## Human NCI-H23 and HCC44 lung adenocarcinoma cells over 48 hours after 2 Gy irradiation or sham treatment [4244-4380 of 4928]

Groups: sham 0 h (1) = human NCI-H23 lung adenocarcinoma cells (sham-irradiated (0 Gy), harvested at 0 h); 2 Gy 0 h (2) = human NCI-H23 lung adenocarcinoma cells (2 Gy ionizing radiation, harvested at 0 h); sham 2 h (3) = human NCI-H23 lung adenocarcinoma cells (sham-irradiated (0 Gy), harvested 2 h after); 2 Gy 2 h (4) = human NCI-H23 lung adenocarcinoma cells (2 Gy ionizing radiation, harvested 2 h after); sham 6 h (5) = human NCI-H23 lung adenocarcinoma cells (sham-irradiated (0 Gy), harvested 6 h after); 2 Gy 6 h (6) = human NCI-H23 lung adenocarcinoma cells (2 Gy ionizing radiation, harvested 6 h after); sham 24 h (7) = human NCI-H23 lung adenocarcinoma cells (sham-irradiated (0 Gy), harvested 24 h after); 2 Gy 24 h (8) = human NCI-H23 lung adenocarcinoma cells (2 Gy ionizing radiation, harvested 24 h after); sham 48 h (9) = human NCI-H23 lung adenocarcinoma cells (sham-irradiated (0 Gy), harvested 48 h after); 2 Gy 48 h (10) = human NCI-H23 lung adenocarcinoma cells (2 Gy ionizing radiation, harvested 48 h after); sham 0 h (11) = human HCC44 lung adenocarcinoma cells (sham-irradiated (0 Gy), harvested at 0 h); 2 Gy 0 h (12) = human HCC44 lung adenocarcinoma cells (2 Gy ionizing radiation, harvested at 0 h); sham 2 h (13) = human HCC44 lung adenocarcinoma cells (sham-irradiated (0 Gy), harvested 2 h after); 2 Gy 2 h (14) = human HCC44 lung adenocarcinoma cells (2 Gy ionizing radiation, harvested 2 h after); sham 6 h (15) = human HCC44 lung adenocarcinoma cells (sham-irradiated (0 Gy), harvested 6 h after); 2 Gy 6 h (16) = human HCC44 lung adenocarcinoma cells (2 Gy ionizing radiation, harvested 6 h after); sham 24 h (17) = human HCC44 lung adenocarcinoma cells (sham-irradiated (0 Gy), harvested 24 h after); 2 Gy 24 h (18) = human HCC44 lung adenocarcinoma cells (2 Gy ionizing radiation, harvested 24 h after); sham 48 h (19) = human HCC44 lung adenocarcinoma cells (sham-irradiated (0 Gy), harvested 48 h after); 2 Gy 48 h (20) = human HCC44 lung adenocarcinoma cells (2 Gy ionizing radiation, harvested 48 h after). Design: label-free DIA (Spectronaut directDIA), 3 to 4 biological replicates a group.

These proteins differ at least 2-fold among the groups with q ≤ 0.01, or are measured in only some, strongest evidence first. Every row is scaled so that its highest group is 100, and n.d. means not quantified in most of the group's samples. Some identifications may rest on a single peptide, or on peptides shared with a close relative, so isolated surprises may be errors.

| Symbol | Accession | sham 0 h (1) | 2 Gy 0 h (2) | sham 2 h (3) | 2 Gy 2 h (4) | sham 6 h (5) | 2 Gy 6 h (6) | sham 24 h (7) | 2 Gy 24 h (8) | sham 48 h (9) | 2 Gy 48 h (10) | sham 0 h (11) | 2 Gy 0 h (12) | sham 2 h (13) | 2 Gy 2 h (14) | sham 6 h (15) | 2 Gy 6 h (16) | sham 24 h (17) | 2 Gy 24 h (18) | sham 48 h (19) | 2 Gy 48 h (20) |
| --- | --- | --- | --- | --- | --- | --- | --- | --- | --- | --- | --- | --- | --- | --- | --- | --- | --- | --- | --- | --- | --- |
| NOC3L | Q8WTT2 | 100 | 60 | 61 | 58 | 60 | 53 | 68 | 53 | 62 | 49 | 45 | 57 | 33 | 38 | 44 | 37 | 37 | 47 | 31 | 44 |
| UTP15 | Q8TED0 | 100 | 50 | 39 | 46 | 50 | 38 | 40 | 42 | 33 | 31 | 56 | 65 | 57 | 47 | 56 | 60 | 33 | 55 | 28 | 30 |
| SNAPIN | O95295 | 76 | 94 | 100 | 82 | 77 | 88 | 96 | 90 | 89 | 81 | 46 | 39 | 49 | 51 | 53 | 46 | 55 | 47 | 75 | 57 |
| GLRX3 | O76003 | 69 | 70 | 91 | 90 | 75 | 92 | 89 | 97 | 91 | 100 | 49 | 50 | 52 | 52 | 50 | 56 | 78 | 48 | 57 | 44 |
| FXR2 | A0A994J7P9 | 67 | 66 | 70 | 73 | 75 | 70 | 73 | 81 | 100 | 74 | 58 | 65 | 65 | 65 | 68 | 68 | 48 | 59 | 42 | 50 |
| APLP1 | P51693 | 24 | 33 | 29 | 11 | 22 | 27 | 23 | 15 | 17 | 33 | 100 | n.d. | 33 | 25 | n.d. | n.d. | 17 | 22 | n.d. | 32 |
| ZGPAT | Q8N5A5 | 53 | 48 | 70 | 72 | 67 | 63 | 64 | 64 | 53 | 57 | 66 | 72 | 100 | 89 | 83 | 83 | 69 | 73 | 66 | 64 |
| U2AF1 | Q01081 | 82 | 50 | 63 | 65 | 73 | 72 | 68 | 52 | 42 | 44 | 94 | 87 | 78 | 80 | 100 | 93 | 62 | 87 | 58 | 69 |
| ABHD14B | Q96IU4 | 46 | 50 | 56 | 64 | 56 | 62 | 69 | 83 | 100 | 97 | 47 | 39 | 51 | 42 | 43 | 50 | 77 | 43 | 69 | 57 |
| SUPT16H | Q9Y5B9 | 97 | 62 | 87 | 97 | 82 | 84 | 100 | 84 | 76 | 77 | 78 | 79 | 82 | 88 | 85 | 61 | 74 | 62 | 38 | 26 |
| SASH1 | O94885 | 34 | 35 | 49 | 41 | 36 | 64 | 66 | 72 | 96 | 100 | n.d. | n.d. | n.d. | n.d. | n.d. | n.d. | n.d. | n.d. | n.d. | n.d. |
| ATP5IF1 | Q9UII2 | 37 | 40 | 39 | 33 | 34 | 34 | 35 | 36 | 30 | 26 | 32 | 43 | 37 | 45 | 47 | 38 | 50 | 43 | 100 | 79 |
| MRPS18C | Q9Y3D5 | 73 | 81 | 68 | 44 | 58 | 48 | 53 | 46 | 46 | 45 | 77 | 69 | 68 | 81 | 69 | 78 | 74 | 81 | 100 | 81 |
| FAM177A1 | Q8N128 | 47 | 50 | 49 | 41 | 44 | 47 | 42 | 34 | 38 | 52 | 54 | 69 | 50 | 63 | 70 | 54 | 58 | 46 | 100 | 68 |
| ATG101 | Q9BSB4 | 71 | 62 | 75 | 74 | 66 | 64 | 75 | 87 | 86 | 100 | 61 | 59 | 56 | 60 | 55 | 51 | 55 | 48 | 43 | 43 |
| GTPBP1 | O00178 | 49 | 46 | 61 | 70 | 57 | 63 | 71 | 82 | 98 | 93 | 83 | 76 | 100 | 77 | 87 | 87 | 83 | 63 | 70 | 77 |
| PSMB4 | P28070 | 51 | 48 | 82 | 65 | 61 | 91 | 75 | 77 | 84 | 100 | 44 | 38 | 43 | 49 | 49 | 41 | 63 | 45 | 56 | 35 |
| KDM5C | P41229 | 92 | 85 | 97 | 82 | 80 | 88 | 94 | 100 | 92 | 94 | 57 | 49 | 56 | 61 | 54 | 51 | 58 | 50 | 57 | 62 |
| WDR24 | Q96S15 | 47 | 36 | 41 | 52 | 54 | 63 | 45 | 55 | 64 | 65 | 83 | 99 | 100 | 92 | 73 | 85 | 84 | 76 | 73 | 77 |
| GGNBP2 | Q9H3C7 | 40 | 42 | 49 | 69 | 44 | 62 | 45 | 51 | 39 | 51 | 63 | 72 | 100 | 76 | 72 | 84 | 60 | 59 | 56 | 61 |
| NQO2 | P16083 | 30 | 34 | 60 | 51 | 37 | 42 | 60 | 63 | 67 | 100 | 49 | 38 | 36 | 32 | 39 | 39 | 54 | 39 | 47 | 44 |
| H0YHG0 | H0YHG0 | 100 | 68 | 78 | 47 | 59 | 61 | 75 | 55 | 42 | 39 | 47 | 55 | 34 | 47 | 50 | 41 | 45 | 54 | 56 | 42 |
| CTSF | A0A024R5G9 | 49 | 68 | 42 | 48 | 50 | 52 | 50 | 63 | 98 | 37 | 25 | 44 | 42 | 30 | 32 | 45 | 63 | 67 | 62 | 100 |
| PRAF2 | O60831 | 74 | 76 | 73 | 58 | 70 | 75 | 82 | 83 | 100 | 97 | 50 | 54 | 43 | 51 | 52 | 50 | 50 | 54 | 75 | 66 |
| TRPC4AP | Q8TEL6 | 71 | 41 | 69 | 74 | 58 | 60 | 69 | 100 | 54 | 84 | n.d. | 31 | 46 | 38 | 39 | 42 | 38 | n.d. | n.d. | 32 |
| BRAP | Q7Z569 | 89 | 85 | 83 | 87 | 95 | 100 | 94 | 91 | 90 | 94 | 66 | 45 | 85 | 67 | 72 | 80 | 69 | 64 | 59 | 59 |
| CUX1 | P39880 | 68 | 41 | 55 | 31 | 36 | 31 | 46 | 36 | 42 | 41 | 83 | 87 | 42 | 48 | 77 | 58 | 59 | 94 | 100 | 73 |
| KCNAB1 | Q14722 | n.d. | n.d. | n.d. | n.d. | n.d. | n.d. | n.d. | n.d. | n.d. | n.d. | 44 | 67 | 50 | 52 | 73 | 69 | 87 | 100 | 89 | 72 |
| PTPN23 | Q9H3S7 | 64 | 68 | 72 | 69 | 68 | 77 | 81 | 88 | 100 | 87 | 46 | 47 | 72 | 54 | 52 | 51 | 71 | 57 | 53 | 53 |
| DERA | Q9Y315 | 47 | 39 | 56 | 63 | 55 | 59 | 60 | 60 | 64 | 59 | 70 | 69 | 100 | 73 | 80 | 73 | 98 | 63 | 77 | 56 |
| NEPRO | Q6NW34 | 89 | 69 | 96 | 88 | 100 | 89 | 90 | 92 | 92 | 83 | 51 | 63 | 52 | 55 | 54 | 64 | 55 | 67 | 50 | 54 |
| DENND4C | Q5VZ89 | 47 | 48 | 53 | 56 | 50 | 51 | 49 | 54 | 62 | 57 | 75 | 57 | 98 | 77 | 70 | 79 | 100 | 73 | 82 | 85 |
| TMEM135 | Q86UB9 | 66 | 76 | 63 | 58 | 73 | 63 | 67 | 73 | 73 | 87 | 45 | 46 | 35 | 49 | 45 | 39 | 59 | 60 | 77 | 100 |
| SELENOK | Q9Y6D0 | 69 | 85 | 93 | 50 | 67 | 46 | 60 | 49 | 36 | 39 | 92 | 88 | 83 | 97 | 81 | 100 | 60 | 64 | 56 | 41 |
| EXO1 | Q9UQ84 | 79 | 72 | 71 | 77 | 100 | 94 | 84 | 71 | 54 | 39 | 66 | 63 | 70 | 64 | 73 | 82 | 55 | 70 | 55 | 57 |
| SUZ12 | Q15022 | 79 | 77 | 83 | 87 | 84 | 79 | 75 | 75 | 44 | 52 | 85 | 83 | 93 | 88 | 100 | 94 | 83 | 91 | 63 | 65 |
| SEC14L2 | O76054 | 48 | 39 | 52 | 49 | 42 | 54 | 51 | 58 | 75 | 64 | 95 | 92 | 79 | 73 | 100 | 100 | 100 | 89 | 79 | 72 |
| CIAO2A | Q9H5X1 | 62 | 63 | 84 | 78 | 62 | 74 | 83 | 87 | 93 | 100 | 51 | 42 | 48 | 51 | 49 | 46 | 72 | 46 | 57 | 40 |
| HNRNPM | P52272 | 100 | 65 | 60 | 58 | 66 | 54 | 62 | 51 | 40 | 42 | 84 | 93 | 62 | 70 | 74 | 67 | 58 | 70 | 65 | 67 |
| RB1 | P06400 | 81 | 78 | 81 | 70 | 78 | 72 | 81 | 79 | 82 | 100 | 32 | 49 | 50 | 48 | 41 | 57 | 47 | 40 | 38 | 32 |
| TSR2 | Q969E8 | 49 | 56 | 100 | 55 | 52 | 73 | 61 | 53 | 34 | 40 | 37 | 33 | 38 | 46 | 40 | 42 | 46 | 34 | 42 | 35 |
| PBXIP1 | Q96AQ6 | 65 | 70 | 67 | 47 | 58 | 65 | 72 | 70 | 100 | 90 | 47 | 46 | 44 | 51 | 54 | 48 | 71 | 68 | 91 | 78 |
| ALG12 | Q9BV10 | 70 | 71 | 49 | 62 | 71 | 51 | 57 | 58 | 65 | 54 | 92 | 91 | 89 | 73 | 82 | 81 | 83 | 86 | 72 | 100 |
| MAP4 | E7EVA0 | 46 | 54 | 68 | 53 | 49 | 62 | 58 | 56 | 55 | 73 | 69 | 69 | 82 | 73 | 80 | 78 | 80 | 63 | 100 | 77 |
| SS18L2 | Q9UHA2 | 98 | 96 | 100 | 70 | 94 | 74 | 81 | 63 | 78 | 89 | 51 | 39 | 46 | 54 | 50 | 47 | 48 | 46 | 62 | 56 |
| UBE2Z | Q9H832 | 67 | 59 | 77 | 75 | 62 | 91 | 84 | 89 | 100 | 96 | 53 | 63 | 48 | 53 | 56 | 50 | 63 | 43 | 50 | 44 |
| LONRF2 | Q1L5Z9 | 55 | 41 | 68 | 76 | 56 | 78 | 94 | 100 | 54 | 78 | n.d. | n.d. | 37 | 76 | 38 | n.d. | n.d. | 39 | 37 | 38 |
| HEATR5A | Q86XA9 | 54 | 40 | 35 | 59 | 43 | 63 | 67 | 67 | 77 | 60 | 73 | 68 | 94 | 70 | 76 | 81 | 100 | 81 | 77 | 77 |
| TOMM70 | O94826 | 94 | 100 | 80 | 68 | 80 | 75 | 69 | 69 | 66 | 71 | 59 | 62 | 48 | 59 | 56 | 55 | 51 | 56 | 61 | 60 |
| SNRPF | P62306 | 100 | 66 | 85 | 62 | 58 | 77 | 67 | 67 | 63 | 58 | 46 | 42 | 32 | 42 | 45 | 36 | 47 | 64 | 53 | 42 |
| GMPPB | Q9Y5P6 | 58 | 63 | 88 | 83 | 76 | 90 | 97 | 100 | 100 | 97 | 52 | 44 | 54 | 42 | 51 | 53 | 81 | 44 | 67 | 43 |
| POLR3A | O14802 | 48 | 41 | 64 | 68 | 63 | 71 | 73 | 82 | 92 | 100 | 46 | 37 | 61 | 49 | 43 | 50 | 52 | 42 | 41 | 42 |
| SZT2 | Q5T011 | 38 | 59 | 43 | 63 | 42 | 57 | 41 | 51 | 81 | 100 | n.d. | 28 | 56 | 38 | 41 | 28 | 38 | 33 | 38 | 29 |
| HPSE | Q9Y251 | 86 | 81 | 64 | 49 | 75 | 47 | 65 | 52 | 38 | 40 | 64 | 63 | 38 | 50 | 58 | 58 | 65 | 83 | 87 | 100 |
| HACD1 | B0YJ81 | 73 | 74 | 59 | 65 | 67 | 64 | 54 | 53 | 45 | 46 | 93 | 81 | 76 | 81 | 74 | 76 | 83 | 83 | 78 | 100 |
| PSMB1 | P20618 | 44 | 46 | 76 | 62 | 51 | 78 | 71 | 80 | 82 | 100 | 38 | 39 | 44 | 45 | 46 | 43 | 62 | 37 | 52 | 34 |
| SLC23A2 | Q9UGH3 | 73 | 100 | 86 | 85 | 88 | 79 | 87 | 82 | 61 | 59 | 54 | 65 | 42 | 48 | 53 | 54 | 45 | 53 | 45 | 57 |
| DPP7 | Q9UHL4 | 85 | 98 | 73 | 62 | 77 | 75 | 61 | 71 | 100 | 88 | 60 | 61 | 47 | 60 | 59 | 55 | 55 | 58 | 90 | 73 |
| ACAD8 | Q9UKU7 | 70 | 61 | 43 | 57 | 63 | 58 | 48 | 51 | 54 | 43 | 77 | 84 | 72 | 70 | 68 | 72 | 75 | 84 | 80 | 100 |
| AP5Z1 | O43299 | 91 | 75 | 100 | 96 | 97 | 91 | 79 | 89 | 73 | 96 | 67 | 29 | 81 | 72 | 59 | 66 | 61 | 60 | 69 | 75 |
| NSL1 | Q96IY1 | 64 | 81 | 100 | 64 | 79 | 83 | 79 | 69 | 85 | 84 | 33 | 50 | 59 | 58 | 54 | 49 | 63 | 56 | 56 | 51 |
| ZNF385A | Q96PM9 | 79 | 83 | 71 | 63 | 73 | 66 | 90 | 93 | 76 | 100 | 51 | 47 | 65 | 58 | 57 | 53 | 52 | 62 | 42 | 50 |
| NAA15 | Q9BXJ9 | 38 | 38 | 51 | 59 | 44 | 51 | 52 | 54 | 59 | 60 | 49 | 55 | 100 | 60 | 59 | 66 | 81 | 53 | 66 | 60 |
| PPM1G | O15355 | 51 | 54 | 83 | 67 | 60 | 78 | 78 | 86 | 84 | 100 | 41 | 40 | 52 | 47 | 53 | 46 | 71 | 43 | 54 | 35 |
| INTS12 | Q96CB8 | 93 | 80 | 74 | 80 | 69 | 70 | 73 | 65 | 47 | 51 | 100 | 83 | 77 | 86 | 86 | 89 | 63 | 79 | 60 | 62 |
| RBM22 | Q9NW64 | 100 | 42 | 49 | 46 | 41 | 41 | 45 | 40 | 28 | 33 | 55 | 63 | 58 | 53 | 63 | 54 | 52 | 56 | 40 | 37 |
| NCDN | Q9UBB6 | 78 | 69 | 95 | 91 | 75 | 96 | 100 | 99 | 78 | 83 | 58 | 52 | 51 | 58 | 54 | 61 | 63 | 43 | 52 | 47 |
| JAG1 | P78504 | 76 | 100 | 81 | 68 | 70 | 77 | 90 | 90 | 81 | 92 | 44 | 32 | 39 | 45 | 43 | 51 | 39 | 40 | 58 | 62 |
| SSNA1 | O43805 | 90 | 88 | 85 | 58 | 75 | 89 | 94 | 100 | 72 | 77 | 36 | 30 | 49 | 50 | 34 | 40 | 40 | 38 | 42 | 28 |
| ARHGAP5 | Q13017 | 64 | 66 | 50 | 74 | 73 | 63 | 68 | 72 | 68 | 67 | 65 | 55 | 85 | 76 | 69 | 79 | 82 | 72 | 98 | 100 |
| DDX41 | Q9UJV9 | 78 | 56 | 83 | 83 | 76 | 75 | 89 | 85 | 100 | 85 | 47 | 49 | 64 | 63 | 58 | 55 | 56 | 56 | 52 | 54 |
| ATXN1 | P54253 | 53 | 52 | 46 | 55 | 61 | 48 | 56 | 47 | 66 | 78 | 93 | 70 | 76 | 84 | 86 | 92 | 81 | 83 | 100 | 93 |
| SDHAF3 | Q9NRP4 | 88 | 100 | 83 | 72 | 82 | 78 | 81 | 68 | 52 | 53 | 42 | 45 | 42 | 53 | 52 | 45 | 53 | 55 | 58 | 51 |
| MRPL30 | Q8TCC3 | 87 | 87 | 58 | 73 | 83 | 59 | 60 | 61 | 58 | 44 | 98 | 100 | 94 | 82 | 83 | 88 | 86 | 92 | 77 | 93 |
| RCHY1 | Q96PM5 | 50 | 30 | 41 | 64 | 35 | 71 | 77 | 100 | 72 | 66 | 29 | n.d. | 33 | n.d. | n.d. | 26 | 34 | n.d. | 26 | 34 |
| SCD5 | Q86SK9 | 57 | 59 | 39 | 49 | 47 | 44 | 37 | 44 | 44 | 47 | 65 | 51 | 60 | 60 | 54 | 62 | 55 | 66 | 76 | 100 |
| TMEM263 | Q8WUH6 | 87 | 100 | 84 | 69 | 80 | 83 | 82 | 67 | 92 | 84 | 33 | 41 | 36 | 64 | 37 | 36 | 91 | 56 | 98 | 71 |
| RBM4 | Q9BWF3 | 85 | 57 | 59 | 55 | 58 | 53 | 53 | 50 | 45 | 41 | 86 | 94 | 91 | 90 | 100 | 88 | 80 | 86 | 78 | 82 |
| PCCA | P05165 | 75 | 68 | 46 | 56 | 65 | 54 | 53 | 57 | 99 | 69 | 60 | 54 | 54 | 53 | 50 | 53 | 59 | 62 | 81 | 100 |
| PRICKLE3 | O43900 | n.d. | n.d. | n.d. | n.d. | n.d. | n.d. | n.d. | n.d. | 33 | n.d. | 100 | 56 | 57 | 80 | 69 | 81 | 59 | 59 | 45 | 68 |
| ZBTB5 | O15062 | 82 | 80 | 91 | 95 | 88 | 68 | 74 | 77 | 87 | 100 | 37 | n.d. | 44 | 55 | 36 | 43 | 35 | 51 | 39 | 38 |
| CRIP2 | P52943 | 57 | 62 | 54 | 46 | 55 | 47 | 60 | 54 | 66 | 79 | 100 | 97 | 100 | 93 | 93 | 98 | 65 | 72 | 77 | 67 |
| SDE2 | Q6IQ49 | 75 | 77 | 100 | 66 | 72 | 72 | 92 | 69 | 66 | 74 | 49 | 57 | 52 | 64 | 63 | 53 | 78 | 64 | 89 | 73 |
| THOC1 | Q96FV9 | 100 | 55 | 60 | 50 | 51 | 52 | 70 | 47 | 40 | 31 | 83 | 83 | 53 | 55 | 85 | 65 | 65 | 96 | 76 | 79 |
| EIF4ENIF1 | Q9NRA8 | 78 | 83 | 100 | 79 | 78 | 79 | 88 | 82 | 71 | 75 | 53 | 45 | 53 | 62 | 58 | 54 | 56 | 49 | 57 | 52 |
| SERAC1 | Q96JX3 | 91 | 73 | 36 | 62 | 51 | 32 | 42 | 72 | 62 | 51 | 57 | 33 | 98 | 88 | 49 | 69 | 60 | 69 | 96 | 100 |
| ADAM9 | Q13443 | 62 | 64 | 49 | 52 | 56 | 54 | 52 | 55 | 65 | 62 | 75 | 78 | 65 | 64 | 68 | 73 | 74 | 82 | 89 | 100 |
| PAX1 | P15863 | 46 | 53 | 45 | 46 | 48 | 50 | 44 | 40 | 45 | 51 | 73 | 99 | 70 | 78 | 100 | 64 | 66 | 73 | 76 | 64 |
| TMEM14C | Q9P0S9 | 74 | 100 | 70 | 82 | 84 | 92 | 82 | 84 | 63 | 71 | 56 | 33 | 57 | 88 | 55 | 78 | 62 | 61 | 65 | 55 |
| IQSEC2 | Q5JU85 | 63 | 72 | 60 | 70 | 56 | 61 | 66 | 72 | 100 | 81 | 78 | n.d. | 46 | 51 | 30 | 31 | 40 | 35 | 28 | 42 |
| AIG1 | Q9NVV5 | 57 | 36 | 42 | 53 | 40 | 46 | 41 | 48 | 55 | 49 | 74 | 85 | 65 | 75 | 76 | 76 | 77 | 92 | 79 | 100 |
| AAR2 | Q9Y312 | 63 | 57 | 82 | 84 | 76 | 92 | 93 | 100 | 83 | 85 | 47 | 42 | 63 | 62 | 58 | 57 | 68 | 55 | 55 | 36 |
| MARCKS | P29966 | 49 | 55 | 55 | 53 | 45 | 62 | 76 | 62 | 80 | 77 | 43 | 32 | 42 | 55 | 42 | 31 | 80 | 56 | 100 | 59 |
| LIG4 | P49917 | 55 | 51 | 69 | 70 | 73 | 72 | 66 | 66 | 73 | 66 | 61 | 56 | 100 | 80 | 67 | 83 | 70 | 64 | 46 | 53 |
| UQCC2 | Q9BRT2 | 89 | 100 | 69 | 54 | 63 | 72 | 69 | 65 | 67 | 58 | 54 | 51 | 37 | 52 | 49 | 49 | 52 | 53 | 68 | 59 |
| TMEM201 | Q5SNT2 | 68 | 64 | 62 | 75 | 67 | 55 | 58 | 50 | 38 | 34 | 78 | 100 | 68 | 68 | 98 | 77 | 74 | 81 | 46 | 68 |
| LIMD2 | Q9BT23 | n.d. | n.d. | n.d. | n.d. | n.d. | n.d. | n.d. | n.d. | n.d. | n.d. | 100 | 84 | 90 | 83 | 79 | 78 | 46 | 49 | 43 | 67 |
| ACBD5 | Q5T8D3 | 69 | 71 | 64 | 57 | 61 | 59 | 58 | 46 | 50 | 51 | 79 | 77 | 66 | 81 | 89 | 77 | 79 | 86 | 100 | 86 |
| BRPF1 | P55201 | 100 | 87 | 65 | 66 | 77 | 67 | 84 | 78 | 37 | 60 | 53 | 46 | 56 | 60 | 53 | 41 | 30 | 76 | 30 | 58 |
| PEX13 | Q92968 | 94 | 100 | 74 | 75 | 87 | 80 | 74 | 66 | 49 | 48 | 62 | 64 | 57 | 61 | 59 | 61 | 56 | 65 | 65 | 67 |
| FAM98C | Q17RN3 | 59 | 58 | 65 | 84 | 68 | 76 | 77 | 94 | 98 | 100 | 50 | 41 | 56 | 50 | 58 | 53 | 56 | 49 | 56 | 46 |
| TRAPPC3 | O43617 | 61 | 69 | 70 | 62 | 63 | 80 | 70 | 74 | 88 | 100 | 41 | 42 | 46 | 48 | 44 | 42 | 57 | 50 | 60 | 50 |
| ZSCAN31 | Q96LW9 | n.d. | n.d. | n.d. | n.d. | n.d. | n.d. | n.d. | n.d. | n.d. | n.d. | n.d. | n.d. | 37 | 44 | 33 | 33 | 99 | 82 | 75 | 100 |
| POLR2F | P61218 | 100 | 54 | 86 | 49 | 37 | 72 | 81 | 66 | 40 | 47 | 34 | 43 | 32 | 42 | 38 | 31 | 41 | 32 | 51 | 35 |
| PPT1 | P50897 | 95 | 100 | 77 | 75 | 84 | 77 | 58 | 62 | 64 | 56 | 64 | 63 | 50 | 63 | 57 | 58 | 51 | 55 | 49 | 49 |
| UQCC1 | Q9NVA1 | 100 | 93 | 64 | 72 | 88 | 80 | 70 | 73 | 75 | 66 | 56 | 50 | 51 | 50 | 51 | 56 | 50 | 57 | 52 | 57 |
| FN3KRP | Q9HA64 | 55 | 52 | 69 | 73 | 69 | 81 | 83 | 87 | 100 | 100 | 42 | 40 | 73 | 53 | 52 | 54 | 85 | 57 | 52 | 70 |
| U2AF2 | P26368 | 86 | 57 | 62 | 62 | 67 | 59 | 57 | 54 | 45 | 50 | 83 | 87 | 90 | 88 | 100 | 96 | 68 | 95 | 65 | 74 |
| PEPD | P12955 | 51 | 53 | 82 | 74 | 55 | 83 | 86 | 100 | 99 | 93 | 47 | 44 | 43 | 45 | 51 | 48 | 73 | 44 | 62 | 45 |
| CHST10 | O43529 | 86 | 90 | 68 | 76 | 89 | 93 | 100 | 83 | 56 | 85 | n.d. | n.d. | n.d. | 34 | n.d. | n.d. | n.d. | n.d. | n.d. | n.d. |
| CENPQ | Q7L2Z9 | 75 | 39 | 51 | 40 | 50 | 48 | 40 | 29 | 27 | 27 | 44 | 59 | 65 | 67 | 62 | 60 | 73 | 98 | 100 | 83 |
| VPS13B | Q7Z7G8 | 82 | 79 | 80 | 80 | 82 | 88 | 83 | 99 | 100 | 97 | 54 | 46 | 91 | 64 | 52 | 59 | 69 | 57 | 67 | 77 |
| GLYR1 | Q49A26 | 100 | 48 | 42 | 47 | 49 | 42 | 65 | 42 | 39 | 28 | 40 | 52 | 31 | 38 | 41 | 33 | 38 | 52 | 31 | 39 |
| SUMF2 | A0A494C1B1 | 57 | 62 | 45 | 52 | 55 | 54 | 54 | 49 | 57 | 45 | 66 | 67 | 63 | 68 | 74 | 72 | 76 | 76 | 100 | 96 |
| KATNAL1 | Q9BW62 | 48 | 35 | 51 | 75 | 48 | 48 | 62 | 64 | 60 | 44 | 97 | 80 | 100 | 77 | 99 | 79 | 78 | 71 | 72 | 71 |
| RBM7 | Q9Y580 | 100 | 72 | 73 | 74 | 84 | 58 | 84 | 53 | 61 | 42 | 49 | 56 | 46 | 48 | 53 | 38 | 45 | 56 | 48 | 46 |
| NONO | Q15233 | 100 | 51 | 48 | 49 | 47 | 41 | 57 | 44 | 34 | 35 | 63 | 64 | 46 | 51 | 64 | 45 | 32 | 52 | 35 | 33 |
| MVB12A | Q96EY5 | 80 | 75 | 52 | 57 | 72 | 72 | 69 | 75 | 100 | 77 | 32 | 42 | 42 | 50 | 57 | 46 | 50 | 57 | 43 | 44 |
| TRIQK | Q629K1 | 40 | 40 | 48 | 35 | 38 | 40 | 35 | 26 | 43 | 32 | 69 | 49 | 42 | 56 | 49 | 53 | 52 | 69 | 100 | 80 |
| MTFP1 | Q9UDX5 | 100 | 87 | 64 | 65 | 79 | 74 | 58 | 60 | 48 | 49 | 65 | 67 | 54 | 62 | 55 | 58 | 53 | 57 | 50 | 58 |
| RPRD2 | Q5VT52 | 100 | 70 | 75 | 56 | 62 | 55 | 73 | 48 | 48 | 35 | 79 | 74 | 54 | 63 | 76 | 59 | 52 | 71 | 48 | 48 |
| SLC35B3 | Q9H1N7 | 61 | 55 | 52 | 61 | 56 | 50 | 51 | 47 | 52 | 62 | 100 | 100 | 87 | 89 | 90 | 89 | 75 | 71 | 81 | 78 |
| TTC14 | Q96N46 | 100 | 75 | 74 | 67 | 93 | 75 | 75 | 83 | 60 | 57 | 52 | 55 | 49 | 44 | 56 | 42 | 42 | 53 | 44 | 39 |
| CD2BP2 | O95400 | 92 | 65 | 100 | 69 | 65 | 78 | 91 | 67 | 57 | 69 | 51 | 59 | 44 | 62 | 60 | 45 | 66 | 62 | 62 | 48 |
| POLR1A | O95602 | 100 | 62 | 74 | 66 | 72 | 73 | 89 | 79 | 57 | 46 | 59 | 63 | 57 | 54 | 55 | 56 | 59 | 60 | 46 | 51 |
| SHROOM3 | Q8TF72 | n.d. | n.d. | n.d. | 31 | n.d. | n.d. | n.d. | n.d. | n.d. | n.d. | n.d. | n.d. | 61 | n.d. | 53 | 58 | 45 | 81 | 100 | 74 |
| MMUT | P22033 | 78 | 75 | 53 | 55 | 69 | 59 | 62 | 70 | 100 | 76 | 51 | 53 | 43 | 50 | 44 | 44 | 49 | 54 | 60 | 75 |
| VIM | P08670 | 26 | 33 | 86 | 49 | 46 | 49 | 60 | 50 | 54 | 70 | 29 | 31 | 100 | 61 | 51 | 58 | 38 | 51 | 47 | 30 |
| HMBS | P08397 | 55 | 59 | 80 | 76 | 58 | 77 | 78 | 86 | 89 | 100 | 46 | 41 | 48 | 43 | 51 | 45 | 78 | 47 | 63 | 43 |
| CRELD1 | A0A804HL07 | 68 | 76 | 69 | 54 | 46 | 66 | 72 | 71 | 100 | 97 | 52 | 34 | 45 | 47 | 53 | 49 | 53 | 50 | 76 | 82 |
| RPL24 | P83731 | 54 | 50 | 56 | 69 | 64 | 56 | 55 | 60 | 55 | 60 | 100 | 99 | 100 | 83 | 78 | 86 | 67 | 74 | 60 | 73 |
| IAH1 | Q2TAA2 | 59 | 63 | 74 | 75 | 61 | 74 | 75 | 83 | 100 | 82 | 49 | 49 | 32 | 39 | 49 | 40 | 71 | 42 | 67 | 41 |
| MRPL42 | Q9Y6G3 | 58 | 75 | 57 | 48 | 47 | 49 | 51 | 40 | 31 | 44 | 59 | 52 | 58 | 75 | 56 | 65 | 74 | 87 | 100 | 77 |
| FAM76B | Q5HYJ3 | 85 | 80 | 86 | 94 | 100 | 92 | 99 | 84 | 83 | 83 | 43 | 49 | 52 | 56 | 51 | 55 | 46 | 54 | 54 | 57 |
| TOM1L1 | O75674 | 49 | 63 | 66 | 52 | 57 | 64 | 65 | 68 | 68 | 72 | 50 | 44 | 69 | 69 | 70 | 75 | 98 | 85 | 100 | 85 |
| PIGK | Q92643 | 56 | 63 | 46 | 54 | 58 | 49 | 46 | 50 | 57 | 48 | 82 | 66 | 79 | 73 | 67 | 75 | 73 | 71 | 70 | 100 |
| FIP1L1 | Q6UN15 | 100 | 49 | 55 | 43 | 55 | 49 | 66 | 41 | 39 | 35 | 36 | 43 | 36 | 43 | 43 | 37 | 33 | 46 | 35 | 34 |